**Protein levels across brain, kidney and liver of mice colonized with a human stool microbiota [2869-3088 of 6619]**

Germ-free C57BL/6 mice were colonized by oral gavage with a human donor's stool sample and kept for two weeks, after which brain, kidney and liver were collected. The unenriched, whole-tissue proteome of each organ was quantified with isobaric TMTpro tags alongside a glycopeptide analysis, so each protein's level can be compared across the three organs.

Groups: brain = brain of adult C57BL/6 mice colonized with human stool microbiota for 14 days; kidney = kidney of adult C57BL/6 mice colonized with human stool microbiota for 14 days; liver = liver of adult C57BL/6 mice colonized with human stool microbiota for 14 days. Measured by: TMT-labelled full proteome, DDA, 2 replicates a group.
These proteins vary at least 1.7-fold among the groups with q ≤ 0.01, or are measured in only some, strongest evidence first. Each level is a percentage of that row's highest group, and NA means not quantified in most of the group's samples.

| Symbol | Protein name | brain | kidney | liver |
| --- | --- | --- | --- | --- |
| Tspan3 | Tetraspanin-3 | 100 | 48 | 24 |
| Rpl18a | Large ribosomal subunit protein eL20 | 33 | 51 | 100 |
| Sod1 | Superoxide dismutase [Cu-Zn] | 31 | 56 | 100 |
| Inf2 | Inverted formin-2 | 100 | 33 | 74 |
| Rpl8 | Large ribosomal subunit protein uL2 | 33 | 53 | 100 |
| Galnt17 | Polypeptide N-acetylgalactosaminyltransferase 17 | 100 | 32 | 32 |
| Slc12a6 | Solute carrier family 12 member 6 | 70 | 100 | 32 |
| App | Amyloid-beta precursor protein | 100 | 51 | 31 |
| Esd | S-formylglutathione hydrolase | 32 | 100 | 99 |
| Atp6v1f | V-type proton ATPase subunit F | 100 | 83 | 33 |
| C1qb | Complement C1q subcomponent subunit B | 100 | 33 | 36 |
| Ralgps1 | Ras-specific guanine nucleotide-releasing factor RalGPS1 | 100 | 29 | 37 |
| Wnk3 | Serine/threonine-protein kinase WNK3 | 100 | 33 | 34 |
| Chrm4 | Muscarinic acetylcholine receptor M4 | 100 | 33 | 36 |
| Pacc1 | Proton-activated chloride channel | 39 | 100 | 33 |
| Rpl36a | Large ribosomal subunit protein eL42 | 33 | 52 | 100 |
| P4ha2 | Prolyl 4-hydroxylase subunit alpha-2 | 33 | 100 | 40 |
| Kcnk4 | Potassium channel subfamily K member 4 | 100 | 18 | 21 |
| Serping1 | Plasma protease C1 inhibitor | 33 | 73 | 100 |
| Pura | Transcriptional activator protein Pur-alpha | 100 | 33 | 33 |
| Rnf167 | E3 ubiquitin-protein ligase RNF167 | 100 | 56 | 32 |
| Rbms3 | RNA-binding motif, single-stranded-interacting protein 3 | 100 | 38 | 33 |
| Rusc1 | AP-4 complex accessory subunit RUSC1 | 100 | 33 | 34 |
| Aspa | Aspartoacylase | 53 | 100 | 33 |
| Myo7a | Unconventional myosin-VIIa | 33 | 100 | 46 |
| Acp6 | Lysophosphatidic acid phosphatase type 6 | 33 | 100 | 63 |
| Lratd2 | LRAT domain-containing 1 | 33 | 100 | 39 |
| Dgkz | Diacylglycerol kinase zeta | 100 | 35 | 33 |
| Zfp777 | Zinc finger protein 777 | 31 | 81 | 100 |
| Rps8 | Small ribosomal subunit protein eS8 | 33 | 54 | 100 |
| Rpl23 | Large ribosomal subunit protein uL14 | 33 | 53 | 100 |
| Parva | Alpha-parvin | 33 | 100 | 56 |
| Rps4x | Small ribosomal subunit protein eS4 | 33 | 54 | 100 |
| Prex2 | Phosphatidylinositol 3,4,5-trisphosphate-dependent Rac exchanger 2 protein | 100 | 42 | 32 |
| Ap2s1 | AP-2 complex subunit sigma | 100 | 37 | 33 |
| Trpc3 | Short transient receptor potential channel 3 | 100 | 33 | 44 |
| Anxa1 | Annexin A1 | 33 | 100 | 65 |
| Trhde | Thyrotropin-releasing hormone-degrading ectoenzyme | 100 | 33 | 59 |
| Myo1b | Unconventional myosin-Ib | 33 | 36 | 100 |
| Irf2 | Interferon regulatory factor 2 | 33 | 50 | 100 |
| Arhgap21 | Rho GTPase-activating protein 21 | 100 | 33 | 36 |
| Tcp11l1 | T-complex protein 11-like protein 1 | 100 | 33 | 34 |
| Niban1 | Protein Niban 1 | 32 | 100 | 64 |
| Spon1 | Spondin-1 | 100 | 52 | 33 |
| Chil3 | Chitinase-like protein 3 | 32 | 100 | 56 |
| Zdhhc8 | Palmitoyltransferase ZDHHC8 | 100 | 35 | 33 |
| Cbr2 | Carbonyl reductase [NADPH] 2 | 84 | 100 | 31 |
| Cdk5r2 | Cyclin-dependent kinase 5 activator 2 | 100 | 32 | 44 |
| Trpc4 | Short transient receptor potential channel 4 | 100 | 39 | 29 |
| Arhgef15 | Rho guanine nucleotide exchange factor 15 | 33 | 45 | 100 |
| Il1rapl1 | Interleukin-1 receptor accessory protein-like 1 | 100 | 30 | 36 |
| Kcnb1 | Potassium voltage-gated channel subfamily B member 1 | 100 | 33 | 46 |
| Des | Desmin | 33 | 100 | 80 |
| Pdlim1 | PDZ and LIM domain protein 1 | 33 | 38 | 100 |
| Abca7 | ATP-binding cassette sub-family A member 7 | 100 | 33 | 35 |
| C1qc | Complement C1q subcomponent subunit C | 100 | 33 | 35 |
| Aff1 | AF4/FMR2 family member 1 | 33 | 100 | 71 |
| Cep76 | Centrosomal protein of 76 kDa | 100 | 36 | 33 |
| Rpl32 | Large ribosomal subunit protein eL32 | 33 | 51 | 100 |
| Ccdc59 | Thyroid transcription factor 1-associated protein 26 | 100 | 34 | 33 |
| Hps4 | BLOC-3 complex member HPS4 | 33 | 100 | 86 |
| Stra6l | Stimulated by retinoic acid gene 6 protein-like | 48 | 33 | 100 |
| Flot1 | Flotillin-1 | 100 | 41 | 33 |
| Pla2g12b | Group XIIB secretory phospholipase A2-like protein | 23 | 33 | 100 |
| Sgms1 | Phosphatidylcholine:ceramide cholinephosphotransferase 1 | 32 | 82 | 100 |
| Pdzd4 | PDZ domain-containing protein 4 | 33 | 100 | 59 |
| Ica1 | Islet cell autoantigen 1 | 100 | 36 | 32 |
| Ppp2r5d | Serine/threonine-protein phosphatase 2A 56 kDa regulatory subunit | 100 | 33 | 38 |
| Pde7b | 3',5'-cyclic-AMP phosphodiesterase 7B | 100 | 32 | 32 |
| Apoh | Beta-2-glycoprotein 1 | 31 | 93 | 100 |
| Grm4 | Metabotropic glutamate receptor 4 | 100 | 33 | 42 |
| Dmwd | Dystrophia myotonica WD repeat-containing protein | 100 | 33 | 39 |
| Ikbke | Inhibitor of nuclear factor kappa-B kinase subunit epsilon | 38 | 30 | 100 |
| Tmed11 | Transmembrane emp24 domain-containing protein 11 | 28 | 18 | 100 |
| Ankrd34b | Ankyrin repeat domain-containing protein 34B | 100 | 33 | 37 |
| Maged2 | MAGE family member D2 | 100 | 53 | 33 |
| Rnf214 | RING finger protein 214 | 100 | 34 | 35 |
| Nqo1 | NAD(P)H dehydrogenase [quinone] 1 | 42 | 100 | 31 |
| Khdrbs2 | KH domain-containing, RNA-binding, signal transduction-associated protein 2 | 100 | 33 | 39 |
| Grb14 | Growth factor receptor-bound protein 14 | 33 | 34 | 100 |
| Rpl10a | Large ribosomal subunit protein uL1 | 33 | 54 | 100 |
| Mrgbp | MRG/MORF4L-binding protein | 100 | 32 | 41 |
| Rem1 | GTP-binding protein REM 1 | 39 | 100 | 33 |
| Nid1 | Nidogen-1 | 34 | 100 | 39 |
| Ppp4r4 | Serine/threonine-protein phosphatase 4 regulatory subunit 4 | 100 | 34 | 36 |
| Cdh18 | Cadherin 18 | 100 | 37 | 33 |
| Scn8a | Sodium channel protein type 8 subunit alpha | 100 | 29 | 42 |
| Timp2 | Metalloproteinase inhibitor 2 | 100 | 33 | 38 |
| Rasa3 | Ras GTPase-activating protein 3 | 100 | 32 | 37 |
| Kif13b | Kinesin family member 13B | 33 | 48 | 100 |
| Adap2 | Arf-GAP with dual PH domain-containing protein 2 | 33 | 100 | 60 |
| Cald1 | Caldesmon 1 | 34 | 100 | 79 |
| Tor1aip2 | Torsin-1A-interacting protein 2 | 33 | 51 | 100 |
| Avil | Advillin | 100 | 31 | 32 |
| Nos1 | Nitric oxide synthase 1 | 100 | 31 | 38 |
| Slc15a2 | Solute carrier family 15 member 2 | 66 | 100 | 33 |
| Cfb | Complement factor B | 30 | 84 | 100 |
| Ywhab | 14-3-3 protein beta/alpha | 100 | 40 | 34 |
| Dusp15 | Dual specificity protein phosphatase 15 | 100 | 37 | 29 |
| Rpl7a | Large ribosomal subunit protein eL8 | 33 | 52 | 100 |
| Thbs1 | Thrombospondin-1 | 32 | 100 | 93 |
| Grid2ip | Delphilin | 100 | 34 | 35 |
| Apol7a | Apolipoprotein L 7a | 32 | 35 | 100 |
| Kel | Kell blood group glycoprotein homolog | 33 | 100 | 85 |
| Mpst | 3-mercaptopyruvate sulfurtransferase | 33 | 51 | 100 |
| Lrg1 | Leucine-rich HEV glycoprotein | 23 | 57 | 100 |
| Tmem106b | Transmembrane protein 106B | 100 | 34 | 35 |
| Thnsl1 | Threonine synthase-like 1 | 100 | 37 | 33 |
| Ric8b | Chaperone Ric-8B | 100 | 55 | 33 |
| Cntnap4 | Contactin-associated protein-like 4 | 100 | 31 | 31 |
| Atrn | Attractin | 100 | 33 | 47 |
| Gvin1 | Interferon-induced very large GTPase 1 | 34 | 98 | 100 |
| Bcl9 | B-cell CLL/lymphoma 9 protein | 100 | 47 | 33 |
| C2 | Complement C2 | 31 | 100 | 99 |
| Fblim1 | Filamin-binding LIM protein 1 | 33 | 100 | 54 |
| Grk3 | G protein-coupled receptor kinase 3 | 100 | 33 | 30 |
| Vwa5b1 | von Willebrand factor A domain-containing protein 5B1 | 100 | 39 | 33 |
| Ogdh | 2-oxoglutarate dehydrogenase complex component E1 | 47 | 100 | 34 |
| Itga8 | Integrin alpha-8 | 34 | 100 | 96 |
| Stk40 | Serine/threonine-protein kinase 40 | 34 | 100 | 99 |
| Slc6a4 | Sodium-dependent serotonin transporter | 100 | 53 | 34 |
| Gal3st3 | Galactose-3-O-sulfotransferase 3 | 100 | 32 | 37 |
| Vamp3 | Vesicle-associated membrane protein 3 | 82 | 100 | 33 |
| Ighg2c | Immunoglobulin heavy constant gamma 2C | 30 | 100 | 95 |
| Iqsec3 | IQ motif and SEC7 domain-containing protein 3 | 100 | 39 | 33 |
| Cdc42bpa | Serine/threonine-protein kinase MRCK alpha | 100 | 40 | 34 |
| Spred1 | Sprouty-related, EVH1 domain-containing protein 1 | 100 | 60 | 33 |
| Cdh20 | Cadherin-20 | 100 | 31 | 36 |
| Plac9 | Placenta-specific protein 9 | 31 | 100 | 60 |
| Hmbs | Porphobilinogen deaminase | 34 | 60 | 100 |
| Tubb4b | Tubulin beta-4B chain | 100 | 51 | 34 |
| Ifih1 | Interferon-induced helicase C domain-containing protein 1 | 34 | 53 | 100 |
| Tanc2 | Protein TANC2 | 100 | 42 | 34 |
| Rcn3 | Reticulocalbin-3 | 34 | 100 | 67 |
| Tusc3 | Dolichyl-diphosphooligosaccharide--protein glycosyltransferase subunit TUSC3 | 100 | 49 | 34 |
| Sarm1 | NAD(+) hydrolase SARM1 | 100 | 35 | 34 |
| Rps20 | Small ribosomal subunit protein uS10 | 31 | 51 | 100 |
| Xaf1 | XIAP-associated factor 1 | 100 | 23 | 25 |
| Tusc2 | Tumor suppressor candidate 2 | 100 | 38 | 34 |
| Slc39a10 | Zinc transporter ZIP10 | 100 | 34 | 35 |
| Tf | Serotransferrin | 33 | 90 | 100 |
| Npc2 | NPC intracellular cholesterol transporter 2 | 30 | 100 | 76 |
| Gsto1 | Glutathione S-transferase omega-1 | 32 | 33 | 100 |
| Mctp1 | Multiple C2 and transmembrane domain-containing protein 1 | 100 | 34 | 44 |
| Rpl11 | Large ribosomal subunit protein uL5 | 34 | 50 | 100 |
| Cyld | Ubiquitin carboxyl-terminal hydrolase CYLD | 100 | 34 | 37 |
| Camp | Cathelicidin antimicrobial peptide | 28 | 75 | 100 |
| Tha1 | L-threonine aldolase | 34 | 100 | 71 |
| Pou2f1 | POU domain, class 2, transcription factor 1 | 34 | 100 | 58 |
| Rit2 | GTP-binding protein Rit2 | 100 | 34 | 42 |
| Ocrl | Inositol polyphosphate 5-phosphatase OCRL | 100 | 35 | 34 |
| Stx3 | Syntaxin-3 | 34 | 100 | 42 |
| Oxnad1 | Oxidoreductase NAD-binding domain-containing protein 1 | 34 | 100 | 73 |
| Pex13 | Peroxisomal membrane protein PEX13 | 34 | 65 | 100 |
| Tmem178a | Transmembrane protein 178A | 100 | 70 | 34 |
| Mia2 | Melanoma inhibitory activity protein 2 | 34 | 70 | 100 |
| Lancl1 | Glutathione S-transferase LANCL1 | 100 | 34 | 43 |
| Igkv12-44 | Immunoglobulin kappa variable 12-44 | 34 | 100 | 93 |
| Uqcc6 | Ubiquinol-cytochrome c reductase complex assembly factor 6 | 34 | 100 | 73 |
| Evpl | Envoplakin | 34 | 100 | 64 |
| Ubl3 | Ubiquitin-like protein 3 | 100 | 58 | 30 |
| Trim3 | Tripartite motif-containing protein 3 | 100 | 38 | 34 |
| Rpl29 | Large ribosomal subunit protein eL29 | 34 | 55 | 100 |
| Edem1 | ER degradation-enhancing alpha-mannosidase-like protein 1 | 31 | 50 | 100 |
| Bend7 | BEN domain-containing protein 7 | 34 | 100 | 59 |
| Jph4 | Junctophilin-4 | 100 | 34 | 42 |
| P3h2 | Prolyl 3-hydroxylase 2 | 34 | 100 | 42 |
| Tmem108 | Transmembrane protein 108 | 100 | 33 | 61 |
| Dzank1 | Double zinc ribbon and ankyrin repeat-containing protein 1 | 100 | 34 | 51 |
| Hnf1b | Hepatocyte nuclear factor 1-beta | 32 | 100 | 61 |
| Bco2 | Carotenoid-cleaving dioxygenase, mitochondrial | 34 | 98 | 100 |
| Hycc2 | Hyccin 2 | 100 | 44 | 33 |
| Pkp2 | Plakophilin-2 | 34 | 47 | 100 |
| Cfl1 | Cofilin-1 | 100 | 34 | 35 |
| Rps16 | Small ribosomal subunit protein uS9 | 34 | 52 | 100 |
| Coq4 | Ubiquinone biosynthesis protein COQ4 homolog, mitochondrial | 31 | 100 | 60 |
| Nampt | Nicotinamide phosphoribosyltransferase | 33 | 100 | 66 |
| Mpp1 | 55 kDa erythrocyte membrane protein | 35 | 100 | 32 |
| Dok7 | Protein Dok-7 | 100 | 26 | 33 |
| Gmpr | GMP reductase 1 | 64 | 100 | 34 |
| F5 | Coagulation factor V | 34 | 55 | 100 |
| Nsdhl | Sterol-4-alpha-carboxylate 3-dehydrogenase, decarboxylating | 33 | 48 | 100 |
| Smad9 | Mothers against decapentaplegic homolog 9 | 100 | 31 | 65 |
| Tex264 | Testis-expressed protein 264 homolog | 34 | 60 | 100 |
| Hs3st1 | Heparan sulfate glucosamine 3-O-sulfotransferase 1 | 100 | 28 | 38 |
| Brms1 | Breast cancer metastasis-suppressor 1 homolog | 34 | 64 | 100 |
| Elapor1 | Endosome/lysosome-associated apoptosis and autophagy regulator 1 | 100 | 31 | 40 |
| Prkcd | Protein kinase C delta type | 100 | 75 | 34 |
| Nav1 | Neuron navigator 1 | 100 | 39 | 34 |
| Rpl13 | Large ribosomal subunit protein eL13 | 34 | 54 | 100 |
| Kcnj6 | G protein-activated inward rectifier potassium channel 2 | 100 | 33 | 35 |
| Mef2d | Myocyte-specific enhancer factor 2D | 100 | 34 | 35 |
| Igfbp4 | Insulin-like growth factor-binding protein 4 | 34 | 100 | 74 |
| Fstl5 | Follistatin-related protein 5 | 100 | 33 | 41 |
| Tbc1d1 | TBC1 domain family member 1 | 38 | 100 | 34 |
| Epb41l2 | Band 4.1-like protein 2 | 100 | 38 | 31 |
| Sil1 | Nucleotide exchange factor SIL1 | 34 | 82 | 100 |
| F12 | Coagulation factor XII | 33 | 92 | 100 |
| Zfp446 | Zinc finger protein 446 | 100 | 34 | 35 |
| Rps15a | Small ribosomal subunit protein uS8 | 34 | 56 | 100 |
| Oxsm | 3-oxoacyl-[acyl-carrier-protein] synthase, mitochondrial | 34 | 71 | 100 |
| Cox15 | Heme A synthase COX15 | 33 | 100 | 60 |
| Cntn3 | Contactin-3 | 100 | 35 | 32 |
| Cntfr | Ciliary neurotrophic factor receptor subunit alpha | 100 | 34 | 39 |
| St6galnac2 | Alpha-N-acetylgalactosaminide alpha-2,6-sialyltransferase 2 | 34 | 100 | 43 |
| Ednrb | Endothelin receptor type B | 100 | 43 | 34 |
| Add3 | Gamma-adducin | 100 | 74 | 34 |
| Map2k4 | Dual specificity mitogen-activated protein kinase kinase 4 | 100 | 34 | 39 |
| Nudt18 | 8-oxo-dGDP phosphatase NUDT18 | 100 | 34 | 50 |
| Snap47 | Synaptosomal-associated protein 47 | 100 | 34 | 45 |
| Coro6 | Coronin-6 | 100 | 34 | 37 |
| Tpm1 | Tropomyosin alpha-1 chain | 100 | 91 | 33 |
| Ca7 | Carbonic anhydrase 7 | 100 | 34 | 36 |
| Bbs7 | BBSome complex member BBS7 | 100 | 70 | 34 |
| Larp4 | La-related protein 4 | 34 | 73 | 100 |
| Pla2g7 | Platelet-activating factor acetylhydrolase | 100 | 34 | 46 |
| Ankzf1 | tRNA endonuclease ANKZF1 | 34 | 58 | 100 |
| Ighg1 | Ig gamma-1 chain C region, membrane-bound form | 33 | 99 | 100 |
| Cotl1 | Coactosin-like protein | 100 | 87 | 34 |
| Pcdhga9 | Protocadherin gamma A9 | 100 | 34 | 40 |